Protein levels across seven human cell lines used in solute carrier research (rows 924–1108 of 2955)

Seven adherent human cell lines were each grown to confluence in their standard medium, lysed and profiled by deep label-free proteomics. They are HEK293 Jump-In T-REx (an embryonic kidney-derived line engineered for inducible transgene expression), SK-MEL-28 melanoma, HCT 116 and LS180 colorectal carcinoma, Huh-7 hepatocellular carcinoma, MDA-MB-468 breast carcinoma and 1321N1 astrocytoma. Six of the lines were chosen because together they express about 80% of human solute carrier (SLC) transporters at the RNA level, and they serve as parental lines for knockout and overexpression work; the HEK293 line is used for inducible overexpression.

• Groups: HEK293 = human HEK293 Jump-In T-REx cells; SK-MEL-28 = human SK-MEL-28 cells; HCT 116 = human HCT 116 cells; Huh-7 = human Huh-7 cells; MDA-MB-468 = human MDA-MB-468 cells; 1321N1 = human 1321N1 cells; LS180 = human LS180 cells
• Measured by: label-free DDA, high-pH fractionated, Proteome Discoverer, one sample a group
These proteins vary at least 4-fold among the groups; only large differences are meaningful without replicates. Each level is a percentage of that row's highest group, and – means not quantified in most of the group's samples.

Gene name,Accession,Protein,HEK293,SK-MEL-28,HCT 116,Huh-7,MDA-MB-468,1321N1,LS180
MVK,Q03426,Mevalonate kinase,25,21,18,100,43,84,27
ARL6IP5,O75915,PRA1 family protein 3,11,100,14,14,23,33,43
SSR1,P43307,Translocon-associated protein subunit alpha,24,73,36,71,61,19,100
BTF3L4,Q96K17,Transcription factor BTF3 homolog 4,100,59,52,36,77,66,21
GOLIM4,O00461,Golgi integral membrane protein 4,56,100,18,44,20,37,89
PACSIN3,Q9UKS6,Protein kinase C and casein kinase substrate in neurons protein 3,41,19,57,64,100,35,31
SLC38A10,Q9HBR0,Solute carrier family 38 member 10,8,100,16,24,5,12,11
KHDRBS3,O75525,"KH domain-containing, RNA-binding, signal transduction-associated protein 3",19,100,9,11,2,8,37
RPS27L,Q71UM5,Ribosomal protein eS27-like,20,63,56,100,14,10,48
CASP6,P55212,Caspase-6,20,7,18,26,30,15,100
MUC5B,Q9HC84,Mucin-5B,3,3,4,2,3,5,100
GSKIP,Q9P0R6,GSK3B-interacting protein,1,<1,<1,2,<1,2,100
LIMD1,Q9UGP4,LIM domain-containing protein 1,23,100,32,42,34,75,26
RAI14,Q9P0K7,Ankycorbin,100,85,59,61,95,66,19
SNTB1,Q13884,Beta-1-syntrophin,9,27,3,100,7,17,21
ARHGEF16,Q5VV41,Rho guanine nucleotide exchange factor 16,20,8,35,13,94,7,100
IDI1,Q13907,Isopentenyl-diphosphate Delta-isomerase 1,85,21,20,100,56,28,63
RGS10,O43665,Regulator of G-protein signaling 10,11,100,41,20,24,12,12
PHF6,Q8IWS0,PHD finger protein 6,72,35,45,26,100,18,55
MAOB,P27338,Amine oxidase [flavin-containing] B,2,3,30,100,3,2,2
SORT1,Q99523,Sortilin,23,98,7,11,100,10,11
CTSA,P10619,Lysosomal protective protein,12,100,34,77,29,46,29
CDK6,Q00534,Cyclin-dependent kinase 6,54,46,44,20,13,100,27
APOL2,Q9BQE5,Apolipoprotein L2,14,100,6,26,8,42,7
VAMP8,Q9BV40,Vesicle-associated membrane protein 8,31,29,11,46,100,4,45
ARMT1,Q9H993,Damage-control phosphatase ARMT1,43,63,22,100,31,95,58
CHCHD2,Q9Y6H1,Coiled-coil-helix-coiled-coil-helix domain-containing protein 2,28,8,9,27,100,5,17
GNG5,P63218,Guanine nucleotide-binding protein G(I)/G(S)/G(O) subunit gamma-5,59,22,62,100,68,13,29
PIP4K2C,Q8TBX8,Phosphatidylinositol 5-phosphate 4-kinase type-2 gamma,100,33,35,44,55,22,29
ITGA1,P56199,Integrin alpha-1,10,24,3,100,3,5,21
TNPO2,O14787,Transportin-2,13,27,21,29,20,100,10
LLGL2,Q6P1M3,LLGL scribble cell polarity complex component 2,15,8,54,26,56,10,100
CLU,P10909,Clusterin,14,2,10,100,7,4,1
NFKB2,Q00653,Nuclear factor NF-kappa-B p100 subunit,35,48,100,88,40,28,24
UBE2S,Q16763,Ubiquitin-conjugating enzyme E2 S,28,45,100,60,34,71,9
WDR62,O43379,WD repeat-containing protein 62,44,32,100,21,29,46,22
MPI,P34949,Mannose-6-phosphate isomerase,100,21,60,14,17,14,51
NOTCH3,Q9UM47,Neurogenic locus notch homolog protein 3,3,4,9,4,100,<1,2
NCOR2,Q9Y618,Nuclear receptor corepressor 2,22,100,56,20,85,75,47
SMYD5,Q6GMV2,Protein-lysine N-trimethyltransferase SMYD5,22,16,32,39,9,100,15
GPATCH4,Q5T3I0,G patch domain-containing protein 4,29,30,51,28,22,100,30
TNFAIP2,Q03169,Tumor necrosis factor alpha-induced protein 2,5,14,15,12,100,17,7
PDCD10,Q9BUL8,Programmed cell death protein 10,25,65,29,37,98,100,69
SFXN3,Q9BWM7,Sideroflexin-3,27,93,22,34,10,100,31
HLTF,Q14527,Helicase-like transcription factor,38,100,78,33,61,89,22
SH3GLB1,Q9Y371,Endophilin-B1,56,100,18,32,71,33,22
SLC27A2,O14975,Long-chain fatty acid transport protein 2,32,4,14,4,17,2,100
NTMT1,Q9BV86,N-terminal Xaa-Pro-Lys N-methyltransferase 1,26,66,40,18,30,100,34
NOTCH2,Q04721,Neurogenic locus notch homolog protein 2,20,48,32,21,24,100,8
OSGEP,Q9NPF4,tRNA N6-adenosine threonylcarbamoyltransferase,40,17,22,76,100,39,99
MGME1,Q9BQP7,Mitochondrial genome maintenance exonuclease 1,26,54,43,50,21,100,30
UQCRH,P07919,"Cytochrome b-c1 complex subunit 6, mitochondrial",33,50,100,25,18,39,30
TTC4,O95801,Tetratricopeptide repeat protein 4,34,58,80,19,41,100,37
ARFIP2,P53365,Arfaptin-2,17,53,28,22,14,100,37
TRIM2,Q9C040,Tripartite motif-containing protein 2,15,77,12,5,7,11,100
PDHX,O00330,"Pyruvate dehydrogenase protein X component, mitochondrial",42,26,37,41,100,17,63
PODXL,O00592,Podocalyxin,26,3,23,3,52,100,34
NPM3,O75607,Nucleoplasmin-3,30,22,100,17,9,24,29
LDLR,P01130,Low-density lipoprotein receptor,4,24,23,100,27,33,10
NPC2,P61916,NPC intracellular cholesterol transporter 2,38,100,35,38,25,11,81
CMAS,Q8NFW8,N-acylneuraminate cytidylyltransferase,53,80,32,20,85,56,100
GDA,Q9Y2T3,Guanine deaminase,3,2,76,32,21,4,100
ACAP2,Q15057,"Arf-GAP with coiled-coil, ANK repeat and PH domain-containing protein 2",19,100,26,31,41,25,34
ATAD3B,Q5T9A4,ATPase family AAA domain-containing protein 3B,71,100,70,52,7,93,48
ENG,P17813,Endoglin,5,28,17,3,11,100,6
RALB,P11234,Ras-related protein Ral-B,18,100,15,27,20,29,28
AASS,Q9UDR5,"Alpha-aminoadipic semialdehyde synthase, mitochondrial",100,63,7,56,8,35,43
NUDCD1,Q96RS6,NudC domain-containing protein 1,20,43,100,67,72,99,99
ADGRE5,P48960,Adhesion G protein-coupled receptor E5,12,50,19,32,19,100,59
CIRBP,Q14011,Cold-inducible RNA-binding protein,27,23,100,32,17,47,38
FBXL18,Q96ME1,F-box/LRR-repeat protein 18,22,22,29,20,29,100,18
ZMYM4,Q5VZL5,Zinc finger MYM-type protein 4,39,17,48,25,100,23,26
KYAT3,Q6YP21,Kynurenine--oxoglutarate transaminase 3,39,41,19,18,100,31,26
ARL6IP1,Q15041,ADP-ribosylation factor-like protein 6-interacting protein 1,24,31,45,100,20,36,30
MAP7,Q14244,Ensconsin,35,11,29,5,37,3,100
ATP11A,P98196,Phospholipid-transporting ATPase IH,4,23,8,50,15,100,6
CLDN6,P56747,Claudin-6,<1,<1,<1,100,<1,<1,<1
MMP14,P50281,Matrix metalloproteinase-14,4,100,11,57,13,68,12
MBOAT7,Q96N66,Membrane-bound acylglycerophosphatidylinositol O-acyltransferase MBOAT7,17,100,39,25,56,10,57
PHLDB1,Q86UU1,Pleckstrin homology-like domain family B member 1,12,20,32,34,21,100,12
SYTL1,Q8IYJ3,Synaptotagmin-like protein 1,<1,100,5,3,14,3,17
DUSP3,P51452,Dual specificity protein phosphatase 3,51,41,28,100,26,44,21
SCARB2,Q14108,Lysosome membrane protein 2,18,100,21,85,31,36,61
PICK1,Q9NRD5,PRKCA-binding protein,6,4,12,20,17,1,100
MICAL3,Q7RTP6,[F-actin]-monooxygenase MICAL3,50,100,35,92,33,31,24
ABCB1,P08183,ATP-dependent translocase ABCB1,67,4,6,100,8,14,20
RBM47,A0AV96,RNA-binding protein 47,6,16,10,15,34,16,100
MTCL1,Q9Y4B5,Microtubule cross-linking factor 1,100,32,22,42,64,56,27
IKBIP,Q70UQ0,Inhibitor of nuclear factor kappa-B kinase-interacting protein,36,68,16,48,13,100,5
ITM2B,Q9Y287,Integral membrane protein 2B,2,2,<1,100,5,16,7
AP3S1,Q92572,AP-3 complex subunit sigma-1,100,55,81,34,24,31,31
ACADSB,P45954,"Short/branched chain specific acyl-CoA dehydrogenase, mitochondrial",100,36,72,87,14,32,57
DPP4,P27487,Dipeptidyl peptidase 4,4,3,1,100,7,<1,37
DOCK9,Q9BZ29,Dedicator of cytokinesis protein 9,62,28,30,11,100,30,43
MGST1,P10620,Microsomal glutathione S-transferase 1,23,36,26,53,52,29,100
ACSF2,Q96CM8,"Medium-chain acyl-CoA ligase ACSF2, mitochondrial",26,75,8,58,100,15,85
SARDH,Q9UL12,"Sarcosine dehydrogenase, mitochondrial",2,5,4,100,4,1,4
STXBP2,Q15833,Syntaxin-binding protein 2,96,100,87,65,65,11,99
NT5C2,P49902,Cytosolic purine 5'-nucleotidase,54,23,41,91,100,37,63
FAM114A1,Q8IWE2,Protein NOXP20,16,68,20,100,63,35,31
RAB10,P61026,Ras-related protein Rab-10,27,29,26,24,100,33,87
PEA15,Q15121,Astrocytic phosphoprotein PEA-15,9,100,10,13,10,33,14
LXN,Q9BS40,Latexin,22,100,2,1,85,1,35
CCDC51,Q96ER9,Mitochondrial potassium channel,30,62,39,30,14,100,38
INTS6,Q9UL03,Integrator complex subunit 6,12,18,29,100,20,15,20
ERMP1,Q7Z2K6,Endoplasmic reticulum metallopeptidase 1,18,35,32,24,100,10,30
SAMHD1,Q9Y3Z3,Deoxynucleoside triphosphate triphosphohydrolase SAMHD1,100,13,42,34,57,24,93
EML2,O95834,Echinoderm microtubule-associated protein-like 2,21,100,70,17,87,8,56
CCN1,O00622,CCN family member 1,3,2,1,100,6,14,2
GPHN,Q9NQX3,Gephyrin,97,41,82,21,33,53,100
ZFYVE16,Q7Z3T8,Zinc finger FYVE domain-containing protein 16,42,100,32,37,33,16,25
HMGCS2,P54868,"Hydroxymethylglutaryl-CoA synthase, mitochondrial",5,<1,2,4,<1,2,100
RPUSD2,Q8IZ73,Pseudouridylate synthase RPUSD2,26,19,51,14,100,20,28
BLTP2,Q14667,Bridge-like lipid transfer protein family member 2,8,4,9,6,6,100,13
ANKRD44,Q8N8A2,Serine/threonine-protein phosphatase 6 regulatory ankyrin repeat subunit B,8,97,5,100,11,41,10
MMAB,Q96EY8,Corrinoid adenosyltransferase MMAB,69,27,13,100,41,14,44
NDC80,O14777,Kinetochore protein NDC80 homolog,100,39,63,50,86,91,23
RACGAP1,Q9H0H5,Rac GTPase-activating protein 1,55,50,83,50,30,100,13
NOP16,Q9Y3C1,Nucleolar protein 16,29,72,82,33,21,100,41
KANK1,Q14678,KN motif and ankyrin repeat domain-containing protein 1,12,100,10,28,12,24,18
NDRG1,Q92597,Protein NDRG1,41,32,81,100,12,79,69
TAOK1,Q7L7X3,Serine/threonine-protein kinase TAO1,39,100,23,26,42,33,22
DNAAF5,Q86Y56,Dynein axonemal assembly factor 5,56,25,100,20,81,61,54
SNX8,Q9Y5X2,Sorting nexin-8,3,100,11,34,21,15,22
SASH1,O94885,SAM and SH3 domain-containing protein 1,11,100,8,13,11,24,10
RPRD1B,Q9NQG5,Regulation of nuclear pre-mRNA domain-containing protein 1B,24,100,60,55,46,77,24
ATM,Q13315,Serine-protein kinase ATM,42,100,16,43,13,31,41
NUCKS1,Q9H1E3,Nuclear ubiquitous casein and cyclin-dependent kinase substrate 1,48,25,20,34,100,4,29
NCBP3,Q53F19,Nuclear cap-binding protein subunit 3,29,18,18,34,83,26,100
EXOC3,O60645,Exocyst complex component 3,57,50,22,72,92,100,66
FHL1,Q13642,Four and a half LIM domains protein 1,100,16,2,3,5,81,1
LSR,Q86X29,Lipolysis-stimulated lipoprotein receptor,34,12,62,67,100,8,96
KDM4A,O75164,Lysine-specific demethylase 4A,15,53,34,100,12,14,14
TACC1,O75410,Transforming acidic coiled-coil-containing protein 1,30,54,47,100,30,79,15
SURF4,O15260,Surfeit locus protein 4,23,74,23,100,46,25,86
GLYR1,Q49A26,Cytokine-like nuclear factor N-PAC,48,66,28,100,6,44,36
SDF4,Q9BRK5,45 kDa calcium-binding protein,50,100,61,69,82,21,59
ASPM,Q8IZT6,Abnormal spindle-like microcephaly-associated protein,20,9,100,18,25,28,7
OCRL,Q01968,Inositol polyphosphate 5-phosphatase OCRL,81,29,33,34,100,22,56
PFN2,P35080,Profilin-2,20,100,55,17,23,70,11
CD151,P48509,CD151 antigen,7,55,55,82,100,28,39
HACL1,Q9UJ83,2-hydroxyacyl-CoA lyase 1,46,62,9,46,100,21,16
RAB12,Q6IQ22,Ras-related protein Rab-12,18,22,16,18,100,28,13
FTL,P02792,Ferritin light chain,2,10,7,100,4,19,14
ARHGAP17,Q68EM7,Rho GTPase-activating protein 17,55,99,52,50,19,100,33
NVL,O15381,Nuclear valosin-containing protein-like,100,35,29,48,53,51,22
DCT,P40126,L-dopachrome tautomerase,<1,100,<1,3,2,4,3
CYBA,P13498,Cytochrome b-245 light chain,10,11,17,36,100,2,21
PTPN2,P17706,Tyrosine-protein phosphatase non-receptor type 2,46,10,23,29,100,30,51
GNL3L,Q9NVN8,Guanine nucleotide-binding protein-like 3-like protein,52,31,69,44,21,100,23
ATP2B4,P23634,Plasma membrane calcium-transporting ATPase 4,19,100,28,32,51,64,42
SLC35B2,Q8TB61,Adenosine 3'-phospho 5'-phosphosulfate transporter 1,26,100,30,37,56,18,33
FGD4,Q96M96,"FYVE, RhoGEF and PH domain-containing protein 4",14,60,14,100,28,26,22
EXOC6,Q8TAG9,Exocyst complex component 6,100,8,12,19,15,19,50
CHD2,O14647,Chromodomain-helicase-DNA-binding protein 2,18,23,24,19,22,100,22
PHAX,Q9H814,Phosphorylated adapter RNA export protein,67,32,29,24,35,100,37
SCAMP2,O15127,Secretory carrier-associated membrane protein 2,22,62,27,100,10,15,36
DHRS4,Q9BTZ2,Dehydrogenase/reductase SDR family member 4,40,20,19,29,49,100,88
OTUB2,Q96DC9,Ubiquitin thioesterase OTUB2,62,12,100,55,42,1,56
TASOR2,Q5VWN6,Protein TASOR 2,85,24,100,40,27,46,19
GK,P32189,Glycerol kinase,100,41,11,41,15,46,37
OCIAD2,Q56VL3,OCIA domain-containing protein 2,21,2,25,<1,65,<1,100
EXOSC2,Q13868,Exosome complex component RRP4,52,25,68,29,25,100,63
CAP2,P40123,Adenylyl cyclase-associated protein 2,26,96,14,77,100,79,15
TPMT,P51580,Thiopurine S-methyltransferase,61,55,24,33,100,41,93
SH3PXD2B,A1X283,SH3 and PX domain-containing protein 2B,17,5,38,24,100,76,22
REXO4,Q9GZR2,RNA exonuclease 4,100,34,21,88,67,57,41
AAMP,Q13685,Angio-associated migratory cell protein,78,77,100,88,43,80,18
RTKN,Q9BST9,Rhotekin,13,10,53,57,100,14,57
GIT2,Q14161,ARF GTPase-activating protein GIT2,22,33,17,45,15,100,6
SNRPC,P09234,U1 small nuclear ribonucleoprotein C,32,100,48,46,10,36,35
SLC4A2,P04920,Anion exchange protein 2,33,72,34,100,58,33,14
LAMA5,O15230,Laminin subunit alpha-5,17,6,18,100,30,12,14
TAPBP,O15533,Tapasin,24,24,10,10,100,7,44
SPAG5,Q96R06,Sperm-associated antigen 5,46,25,61,62,22,100,29
FBLIM1,Q8WUP2,Filamin-binding LIM protein 1,4,2,3,100,48,18,39
PLD3,Q8IV08,5'-3' exonuclease PLD3,88,46,25,100,36,17,35
SLC38A2,Q96QD8,Sodium-coupled neutral amino acid symporter 2,16,12,34,100,12,30,25
MRPS26,Q9BYN8,Small ribosomal subunit protein mS26,45,100,35,23,37,28,37
TIMM29,Q9BSF4,Mitochondrial import inner membrane translocase subunit Tim29,27,17,14,31,24,100,13
CHDH,Q8NE62,"Choline dehydrogenase, mitochondrial",9,6,11,36,8,4,100
HMGCR,P04035,3-hydroxy-3-methylglutaryl-coenzyme A reductase,22,7,6,100,3,2,7
PCCA,P05165,"Propionyl-CoA carboxylase alpha chain, mitochondrial",27,18,39,33,82,21,100
CCDC88A,Q3V6T2,Girdin,51,100,20,49,16,93,20
CDH2,P19022,Cadherin-2,23,20,7,89,3,100,4